## Parabacteroides merdae proteome under duloxetine, isosteviol and their combination, with pre-exposure growth stages (1 to 91 of 367)

Parabacteroides merdae, a common Bacteroidales gut commensal, was grown anaerobically in mGAM medium and at exponential growth split into cultures given 0.2% DMSO, 50 µM duloxetine, 50 µM isosteviol, or both for four hours. Duloxetine is an antidepressant that inhibits serotonin and noradrenaline reuptake, and isosteviol is a steviol-derived diterpenoid found in stevia-based sweeteners. Whole-cell samples taken at inoculation and just before the split show growth-stage differences.

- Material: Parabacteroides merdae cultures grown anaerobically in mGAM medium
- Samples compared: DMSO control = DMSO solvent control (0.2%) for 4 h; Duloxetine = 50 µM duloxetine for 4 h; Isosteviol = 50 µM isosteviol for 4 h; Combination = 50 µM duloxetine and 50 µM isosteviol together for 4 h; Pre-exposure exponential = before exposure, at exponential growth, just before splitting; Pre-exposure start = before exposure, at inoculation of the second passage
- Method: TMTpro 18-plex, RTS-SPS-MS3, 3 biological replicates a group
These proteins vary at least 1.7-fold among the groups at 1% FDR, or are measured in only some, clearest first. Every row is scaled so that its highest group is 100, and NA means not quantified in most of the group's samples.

{"Symbol": "PARMER_02161", "Protein name": "DEAD/DEAH box helicase", "DMSO control": 9, "Duloxetine": 10, "Isosteviol": 10, "Combination": 8, "Pre-exposure exponential": 43, "Pre-exposure start": 100}
{"Symbol": "celC", "Protein name": "Endoglucanase C", "DMSO control": 82, "Duloxetine": 94, "Isosteviol": 83, "Combination": 100, "Pre-exposure exponential": 31, "Pre-exposure start": 15}
{"Symbol": "PARMER_02201", "Protein name": "Efflux transporter, RND family, MFP subunit", "DMSO control": 21, "Duloxetine": 23, "Isosteviol": 87, "Combination": 100, "Pre-exposure exponential": 26, "Pre-exposure start": 25}
{"Symbol": "PARMER_03215", "Protein name": "Polysaccharide lyase family 8, super-sandwich domain protein", "DMSO control": 100, "Duloxetine": 83, "Isosteviol": 90, "Combination": 78, "Pre-exposure exponential": 45, "Pre-exposure start": 16}
{"Symbol": "PARMER_02200", "Protein name": "RND transporter, HAE1/HME family, permease protein", "DMSO control": 22, "Duloxetine": 25, "Isosteviol": 90, "Combination": 100, "Pre-exposure exponential": 29, "Pre-exposure start": 26}
{"Symbol": "PARMER_00369", "Protein name": "Polysaccharide lyase family 8, super-sandwich domain protein", "DMSO control": 100, "Duloxetine": 89, "Isosteviol": 94, "Combination": 86, "Pre-exposure exponential": 50, "Pre-exposure start": 23}
{"Symbol": "PARMER_03787", "Protein name": "DUF306 domain-containing protein", "DMSO control": 98, "Duloxetine": 91, "Isosteviol": 100, "Combination": 97, "Pre-exposure exponential": 46, "Pre-exposure start": 22}
{"Symbol": "PARMER_02326", "Protein name": "Inosine-uridine preferring nucleoside hydrolase", "DMSO control": 100, "Duloxetine": 98, "Isosteviol": 71, "Combination": 75, "Pre-exposure exponential": 26, "Pre-exposure start": 20}
{"Symbol": "PARMER_03214", "Protein name": "Heparinase II/III-like protein", "DMSO control": 100, "Duloxetine": 90, "Isosteviol": 93, "Combination": 83, "Pre-exposure exponential": 36, "Pre-exposure start": 23}
{"Symbol": "PARMER_01051", "Protein name": "Uncharacterized protein", "DMSO control": 29, "Duloxetine": 27, "Isosteviol": 25, "Combination": 22, "Pre-exposure exponential": 90, "Pre-exposure start": 100}
{"Symbol": "PARMER_03078", "Protein name": "ADP-ribosylglycohydrolase", "DMSO control": 95, "Duloxetine": 100, "Isosteviol": 67, "Combination": 69, "Pre-exposure exponential": 33, "Pre-exposure start": 27}
{"Symbol": "PARMER_00885", "Protein name": "WD40-like protein", "DMSO control": 67, "Duloxetine": 81, "Isosteviol": 85, "Combination": 100, "Pre-exposure exponential": 33, "Pre-exposure start": 20}
{"Symbol": "PARMER_02199", "Protein name": "Outer membrane efflux protein", "DMSO control": 25, "Duloxetine": 27, "Isosteviol": 97, "Combination": 100, "Pre-exposure exponential": 33, "Pre-exposure start": 28}
{"Symbol": "PARMER_03209", "Protein name": "Glycosyl hydrolase family 20, catalytic domain protein", "DMSO control": 99, "Duloxetine": 89, "Isosteviol": 100, "Combination": 94, "Pre-exposure exponential": 45, "Pre-exposure start": 29}
{"Symbol": "PARMER_00288", "Protein name": "CARDB domain-containing protein", "DMSO control": 100, "Duloxetine": 98, "Isosteviol": 99, "Combination": 98, "Pre-exposure exponential": 48, "Pre-exposure start": 25}
{"Symbol": "PARMER_03688", "Protein name": "Glycosyl hydrolase, family 88", "DMSO control": 91, "Duloxetine": 90, "Isosteviol": 100, "Combination": 97, "Pre-exposure exponential": 55, "Pre-exposure start": 29}
{"Symbol": "PARMER_01669", "Protein name": "6-bladed beta-propeller", "DMSO control": 98, "Duloxetine": 96, "Isosteviol": 100, "Combination": 99, "Pre-exposure exponential": 49, "Pre-exposure start": 24}
{"Symbol": "glaB", "Protein name": "Alpha-1,3-galactosidase B", "DMSO control": 98, "Duloxetine": 100, "Isosteviol": 96, "Combination": 100, "Pre-exposure exponential": 68, "Pre-exposure start": 30}
{"Symbol": "PARMER_02367", "Protein name": "3-keto-disaccharide hydrolase domain-containing protein", "DMSO control": 89, "Duloxetine": 93, "Isosteviol": 96, "Combination": 100, "Pre-exposure exponential": 70, "Pre-exposure start": 30}
{"Symbol": "PARMER_02046", "Protein name": "Putative phage portal protein, SPP1 family", "DMSO control": 27, "Duloxetine": 25, "Isosteviol": 27, "Combination": 24, "Pre-exposure exponential": 33, "Pre-exposure start": 100}
{"Symbol": "PARMER_01985", "Protein name": "Cytochrome c domain-containing protein", "DMSO control": 100, "Duloxetine": 97, "Isosteviol": 93, "Combination": 90, "Pre-exposure exponential": 66, "Pre-exposure start": 25}
{"Symbol": "PARMER_01487", "Protein name": "Glycosyl hydrolase family 2, sugar binding domain protein", "DMSO control": 100, "Duloxetine": 91, "Isosteviol": 84, "Combination": 85, "Pre-exposure exponential": 63, "Pre-exposure start": 27}
{"Symbol": "PARMER_00874", "Protein name": "Glycosyl-hydrolase family 116 catalytic region domain-containing protein", "DMSO control": 98, "Duloxetine": 95, "Isosteviol": 100, "Combination": 97, "Pre-exposure exponential": 47, "Pre-exposure start": 32}
{"Symbol": "PARMER_00597", "Protein name": "WD40-like protein", "DMSO control": 91, "Duloxetine": 100, "Isosteviol": 78, "Combination": 87, "Pre-exposure exponential": 45, "Pre-exposure start": 25}
{"Symbol": "PARMER_04255", "Protein name": "Uncharacterized protein", "DMSO control": 100, "Duloxetine": 90, "Isosteviol": 95, "Combination": 92, "Pre-exposure exponential": 57, "Pre-exposure start": 33}
{"Symbol": "PARMER_01576", "Protein name": "Putative alpha-1,2-mannosidase", "DMSO control": 100, "Duloxetine": 99, "Isosteviol": 100, "Combination": 97, "Pre-exposure exponential": 49, "Pre-exposure start": 33}
{"Symbol": "PARMER_01679", "Protein name": "TolB-like 6-blade propeller-like", "DMSO control": 100, "Duloxetine": 97, "Isosteviol": 82, "Combination": 88, "Pre-exposure exponential": 63, "Pre-exposure start": 23}
{"Symbol": "PARMER_00190", "Protein name": "SusD family protein", "DMSO control": 100, "Duloxetine": 57, "Isosteviol": 99, "Combination": 62, "Pre-exposure exponential": 32, "Pre-exposure start": 29}
{"Symbol": "PARMER_00136", "Protein name": "GDSL-like protein", "DMSO control": 100, "Duloxetine": 99, "Isosteviol": 97, "Combination": 95, "Pre-exposure exponential": 61, "Pre-exposure start": 27}
{"Symbol": "PARMER_00638", "Protein name": "SGNH hydrolase-type esterase domain-containing protein", "DMSO control": 100, "Duloxetine": 99, "Isosteviol": 97, "Combination": 94, "Pre-exposure exponential": 56, "Pre-exposure start": 35}
{"Symbol": "PARMER_00896", "Protein name": "Hsp20/alpha crystallin family protein", "DMSO control": 35, "Duloxetine": 37, "Isosteviol": 40, "Combination": 42, "Pre-exposure exponential": 67, "Pre-exposure start": 100}
{"Symbol": "PARMER_03497", "Protein name": "Tat pathway signal sequence domain protein", "DMSO control": 100, "Duloxetine": 89, "Isosteviol": 90, "Combination": 81, "Pre-exposure exponential": 43, "Pre-exposure start": 35}
{"Symbol": "PARMER_01906", "Protein name": "TonB-dependent receptor", "DMSO control": 100, "Duloxetine": 86, "Isosteviol": 93, "Combination": 83, "Pre-exposure exponential": 31, "Pre-exposure start": 35}
{"Symbol": "PARMER_03540", "Protein name": "SusD family protein", "DMSO control": 100, "Duloxetine": 77, "Isosteviol": 100, "Combination": 78, "Pre-exposure exponential": 38, "Pre-exposure start": 35}
{"Symbol": "PARMER_01641", "Protein name": "BNR/Asp-box repeat protein", "DMSO control": 96, "Duloxetine": 100, "Isosteviol": 94, "Combination": 84, "Pre-exposure exponential": 93, "Pre-exposure start": 28}
{"Symbol": "PARMER_00843", "Protein name": "SusD family protein", "DMSO control": 79, "Duloxetine": 98, "Isosteviol": 93, "Combination": 100, "Pre-exposure exponential": 64, "Pre-exposure start": 29}
{"Symbol": "PARMER_01537", "Protein name": "SusD family protein", "DMSO control": 92, "Duloxetine": 78, "Isosteviol": 100, "Combination": 85, "Pre-exposure exponential": 40, "Pre-exposure start": 37}
{"Symbol": "PARMER_00197", "Protein name": "Glycosyl hydrolase, family 43", "DMSO control": 99, "Duloxetine": 89, "Isosteviol": 100, "Combination": 88, "Pre-exposure exponential": 60, "Pre-exposure start": 34}
{"Symbol": "PARMER_03080", "Protein name": "SusD family protein", "DMSO control": 100, "Duloxetine": 99, "Isosteviol": 98, "Combination": 94, "Pre-exposure exponential": 36, "Pre-exposure start": 49}
{"Symbol": "PARMER_01779", "Protein name": "Uncharacterized protein", "DMSO control": 90, "Duloxetine": 100, "Isosteviol": 99, "Combination": 85, "Pre-exposure exponential": 47, "Pre-exposure start": 23}
{"Symbol": "PARMER_00875", "Protein name": "Tat pathway signal sequence domain protein", "DMSO control": 100, "Duloxetine": 96, "Isosteviol": 93, "Combination": 94, "Pre-exposure exponential": 51, "Pre-exposure start": 37}
{"Symbol": "PARMER_04142", "Protein name": "Glycoside hydrolase family 127 protein", "DMSO control": 100, "Duloxetine": 99, "Isosteviol": 89, "Combination": 89, "Pre-exposure exponential": 59, "Pre-exposure start": 38}
{"Symbol": "PARMER_01535", "Protein name": "F5/8 type C domain protein", "DMSO control": 95, "Duloxetine": 80, "Isosteviol": 100, "Combination": 85, "Pre-exposure exponential": 40, "Pre-exposure start": 38}
{"Symbol": "PARMER_02697", "Protein name": "DUF362 domain-containing protein", "DMSO control": 34, "Duloxetine": 30, "Isosteviol": 34, "Combination": 32, "Pre-exposure exponential": 47, "Pre-exposure start": 100}
{"Symbol": "queC", "Protein name": "7-cyano-7-deazaguanine synthase", "DMSO control": 38, "Duloxetine": 39, "Isosteviol": 44, "Combination": 40, "Pre-exposure exponential": 78, "Pre-exposure start": 100}
{"Symbol": "PARMER_02781", "Protein name": "Tat pathway signal sequence domain protein", "DMSO control": 96, "Duloxetine": 81, "Isosteviol": 100, "Combination": 88, "Pre-exposure exponential": 55, "Pre-exposure start": 34}
{"Symbol": "PARMER_02402", "Protein name": "Alginate lyase domain-containing protein", "DMSO control": 79, "Duloxetine": 100, "Isosteviol": 74, "Combination": 95, "Pre-exposure exponential": 70, "Pre-exposure start": 33}
{"Symbol": "PARMER_03295", "Protein name": "Oxidoreductase, 2-nitropropane dioxygenase family protein", "DMSO control": 22, "Duloxetine": 52, "Isosteviol": 32, "Combination": 100, "Pre-exposure exponential": 50, "Pre-exposure start": 35}
{"Symbol": "PARMER_03089", "Protein name": "Outer membrane protein beta-barrel domain-containing protein", "DMSO control": 35, "Duloxetine": 45, "Isosteviol": 84, "Combination": 100, "Pre-exposure exponential": 41, "Pre-exposure start": 29}
{"Symbol": "PARMER_01431", "Protein name": "DUF1343 domain-containing protein", "DMSO control": 77, "Duloxetine": 100, "Isosteviol": 70, "Combination": 93, "Pre-exposure exponential": 54, "Pre-exposure start": 37}
{"Symbol": "PARMER_00273", "Protein name": "Aminopeptidase", "DMSO control": 97, "Duloxetine": 100, "Isosteviol": 93, "Combination": 92, "Pre-exposure exponential": 73, "Pre-exposure start": 36}
{"Symbol": "PARMER_03541", "Protein name": "TonB-linked outer membrane protein, SusC/RagA family", "DMSO control": 100, "Duloxetine": 77, "Isosteviol": 97, "Combination": 75, "Pre-exposure exponential": 37, "Pre-exposure start": 39}
{"Symbol": "PARMER_03112", "Protein name": "Lipoprotein", "DMSO control": 89, "Duloxetine": 98, "Isosteviol": 91, "Combination": 100, "Pre-exposure exponential": 50, "Pre-exposure start": 40}
{"Symbol": "PARMER_01538", "Protein name": "TonB-linked outer membrane protein, SusC/RagA family", "DMSO control": 90, "Duloxetine": 75, "Isosteviol": 100, "Combination": 84, "Pre-exposure exponential": 40, "Pre-exposure start": 42}
{"Symbol": "PARMER_03440", "Protein name": "Acetylxylan esterase", "DMSO control": 98, "Duloxetine": 85, "Isosteviol": 100, "Combination": 80, "Pre-exposure exponential": 69, "Pre-exposure start": 32}
{"Symbol": "PARMER_01867", "Protein name": "DUF4295 domain-containing protein", "DMSO control": 76, "Duloxetine": 93, "Isosteviol": 96, "Combination": 93, "Pre-exposure exponential": 100, "Pre-exposure start": 30}
{"Symbol": "PARMER_02712", "Protein name": "TonB-linked outer membrane protein, SusC/RagA family", "DMSO control": 100, "Duloxetine": 36, "Isosteviol": 93, "Combination": 40, "Pre-exposure exponential": 59, "Pre-exposure start": 85}
{"Symbol": "PARMER_00883", "Protein name": "SusD family protein", "DMSO control": 99, "Duloxetine": 84, "Isosteviol": 100, "Combination": 88, "Pre-exposure exponential": 50, "Pre-exposure start": 41}
{"Symbol": "PARMER_00128", "Protein name": "WD40-like protein", "DMSO control": 95, "Duloxetine": 100, "Isosteviol": 92, "Combination": 92, "Pre-exposure exponential": 64, "Pre-exposure start": 38}
{"Symbol": "PARMER_01135", "Protein name": "SusD family protein", "DMSO control": 77, "Duloxetine": 64, "Isosteviol": 100, "Combination": 95, "Pre-exposure exponential": 41, "Pre-exposure start": 30}
{"Symbol": "PARMER_00842", "Protein name": "Arylsulfatase", "DMSO control": 100, "Duloxetine": 96, "Isosteviol": 99, "Combination": 94, "Pre-exposure exponential": 55, "Pre-exposure start": 34}
{"Symbol": "PARMER_03219", "Protein name": "Uncharacterized protein", "DMSO control": 100, "Duloxetine": 66, "Isosteviol": 79, "Combination": 55, "Pre-exposure exponential": 36, "Pre-exposure start": 42}
{"Symbol": "PARMER_01465", "Protein name": "SusD family protein", "DMSO control": 96, "Duloxetine": 79, "Isosteviol": 100, "Combination": 79, "Pre-exposure exponential": 43, "Pre-exposure start": 42}
{"Symbol": "PARMER_02002", "Protein name": "Efflux transporter, RND family, MFP subunit", "DMSO control": 39, "Duloxetine": 46, "Isosteviol": 86, "Combination": 100, "Pre-exposure exponential": 64, "Pre-exposure start": 57}
{"Symbol": "PARMER_02418", "Protein name": "ThuA-like domain-containing protein", "DMSO control": 100, "Duloxetine": 91, "Isosteviol": 97, "Combination": 96, "Pre-exposure exponential": 48, "Pre-exposure start": 41}
{"Symbol": "PARMER_01362", "Protein name": "Alpha-glucosidase", "DMSO control": 100, "Duloxetine": 92, "Isosteviol": 89, "Combination": 85, "Pre-exposure exponential": 51, "Pre-exposure start": 37}
{"Symbol": "PARMER_04050", "Protein name": "Glycosyl hydrolase family 32 N-terminal domain-containing protein", "DMSO control": 100, "Duloxetine": 92, "Isosteviol": 99, "Combination": 98, "Pre-exposure exponential": 76, "Pre-exposure start": 38}
{"Symbol": "hutH", "Protein name": "Histidine ammonia-lyase", "DMSO control": 97, "Duloxetine": 85, "Isosteviol": 100, "Combination": 91, "Pre-exposure exponential": 42, "Pre-exposure start": 49}
{"Symbol": "PARMER_01843", "Protein name": "RRM domain-containing protein", "DMSO control": 30, "Duloxetine": 30, "Isosteviol": 26, "Combination": 21, "Pre-exposure exponential": 41, "Pre-exposure start": 100}
{"Symbol": "PARMER_02320", "Protein name": "Carbohydrate binding domain protein", "DMSO control": 100, "Duloxetine": 92, "Isosteviol": 97, "Combination": 100, "Pre-exposure exponential": 61, "Pre-exposure start": 40}
{"Symbol": "PARMER_01575", "Protein name": "Tetratricopeptide repeat protein", "DMSO control": 95, "Duloxetine": 77, "Isosteviol": 100, "Combination": 81, "Pre-exposure exponential": 42, "Pre-exposure start": 53}
{"Symbol": "PARMER_02713", "Protein name": "SusD family protein", "DMSO control": 100, "Duloxetine": 37, "Isosteviol": 97, "Combination": 35, "Pre-exposure exponential": 64, "Pre-exposure start": 79}
{"Symbol": "PARMER_03500", "Protein name": "Tat pathway signal sequence domain protein", "DMSO control": 100, "Duloxetine": 99, "Isosteviol": 95, "Combination": 91, "Pre-exposure exponential": 55, "Pre-exposure start": 43}
{"Symbol": "PARMER_03963", "Protein name": "SusD family protein", "DMSO control": 95, "Duloxetine": 78, "Isosteviol": 100, "Combination": 80, "Pre-exposure exponential": 44, "Pre-exposure start": 43}
{"Symbol": "PARMER_03636", "Protein name": "WD40-like protein", "DMSO control": 91, "Duloxetine": 99, "Isosteviol": 94, "Combination": 100, "Pre-exposure exponential": 42, "Pre-exposure start": 41}
{"Symbol": "PARMER_02004", "Protein name": "RND transporter, HAE1 family", "DMSO control": 40, "Duloxetine": 46, "Isosteviol": 86, "Combination": 100, "Pre-exposure exponential": 67, "Pre-exposure start": 58}
{"Symbol": "PARMER_01484", "Protein name": "Arylsulfatase", "DMSO control": 100, "Duloxetine": 93, "Isosteviol": 89, "Combination": 96, "Pre-exposure exponential": 44, "Pre-exposure start": 35}
{"Symbol": "PARMER_00765", "Protein name": "3-keto-disaccharide hydrolase domain-containing protein", "DMSO control": 95, "Duloxetine": 100, "Isosteviol": 86, "Combination": 92, "Pre-exposure exponential": 52, "Pre-exposure start": 42}
{"Symbol": "PARMER_00267", "Protein name": "DEAD/DEAH box helicase", "DMSO control": 41, "Duloxetine": 44, "Isosteviol": 43, "Combination": 44, "Pre-exposure exponential": 72, "Pre-exposure start": 100}
{"Symbol": "PARMER_02817", "Protein name": "DUF4925 domain-containing protein", "DMSO control": 63, "Duloxetine": 67, "Isosteviol": 94, "Combination": 100, "Pre-exposure exponential": 47, "Pre-exposure start": 43}
{"Symbol": "PARMER_00564", "Protein name": "Uncharacterized protein", "DMSO control": 40, "Duloxetine": 39, "Isosteviol": 35, "Combination": 33, "Pre-exposure exponential": 74, "Pre-exposure start": 100}
{"Symbol": "PARMER_00133", "Protein name": "TonB-linked outer membrane protein, SusC/RagA family", "DMSO control": 89, "Duloxetine": 76, "Isosteviol": 100, "Combination": 82, "Pre-exposure exponential": 39, "Pre-exposure start": 45}
{"Symbol": "PARMER_00134", "Protein name": "SusD family protein", "DMSO control": 90, "Duloxetine": 79, "Isosteviol": 100, "Combination": 83, "Pre-exposure exponential": 40, "Pre-exposure start": 45}
{"Symbol": "PARMER_04027", "Protein name": "Peptidase, M28 family", "DMSO control": 99, "Duloxetine": 93, "Isosteviol": 100, "Combination": 91, "Pre-exposure exponential": 74, "Pre-exposure start": 43}
{"Symbol": "PARMER_03646", "Protein name": "Glutamate decarboxylase", "DMSO control": 73, "Duloxetine": 100, "Isosteviol": 36, "Combination": 44, "Pre-exposure exponential": 69, "Pre-exposure start": 83}
{"Symbol": "PARMER_01136", "Protein name": "TonB-linked outer membrane protein, SusC/RagA family", "DMSO control": 78, "Duloxetine": 71, "Isosteviol": 100, "Combination": 98, "Pre-exposure exponential": 42, "Pre-exposure start": 39}
{"Symbol": "PARMER_03079", "Protein name": "TonB-linked outer membrane protein, SusC/RagA family", "DMSO control": 100, "Duloxetine": 93, "Isosteviol": 91, "Combination": 87, "Pre-exposure exponential": 43, "Pre-exposure start": 57}
{"Symbol": "PARMER_00105", "Protein name": "Glycerophosphodiester phosphodiesterase family protein", "DMSO control": 100, "Duloxetine": 96, "Isosteviol": 88, "Combination": 88, "Pre-exposure exponential": 54, "Pre-exposure start": 39}
{"Symbol": "PARMER_04011", "Protein name": "Outer membrane efflux protein", "DMSO control": 33, "Duloxetine": 34, "Isosteviol": 68, "Combination": 100, "Pre-exposure exponential": 57, "Pre-exposure start": 68}
{"Symbol": "PARMER_02286", "Protein name": "Putative esterase", "DMSO control": 99, "Duloxetine": 100, "Isosteviol": 88, "Combination": 97, "Pre-exposure exponential": 69, "Pre-exposure start": 42}
{"Symbol": "PARMER_01464", "Protein name": "TonB-linked outer membrane protein, SusC/RagA family", "DMSO control": 91, "Duloxetine": 76, "Isosteviol": 100, "Combination": 80, "Pre-exposure exponential": 41, "Pre-exposure start": 45}

Three components of one RND-family efflux system (membrane fusion protein, permease and outer membrane efflux protein) are several-fold higher in every culture that received isosteviol, alone or with duloxetine, than in the control, duloxetine or pre-exposure samples. Many glycan-degrading enzymes and Sus-like proteins, including polysaccharide lyase family 8 proteins, a heparinase II/III-like protein and family 88 and 20 glycosyl hydrolases, are markedly lower in the pre-exposure samples, especially those taken at inoculation, reflecting growth stage rather than treatment.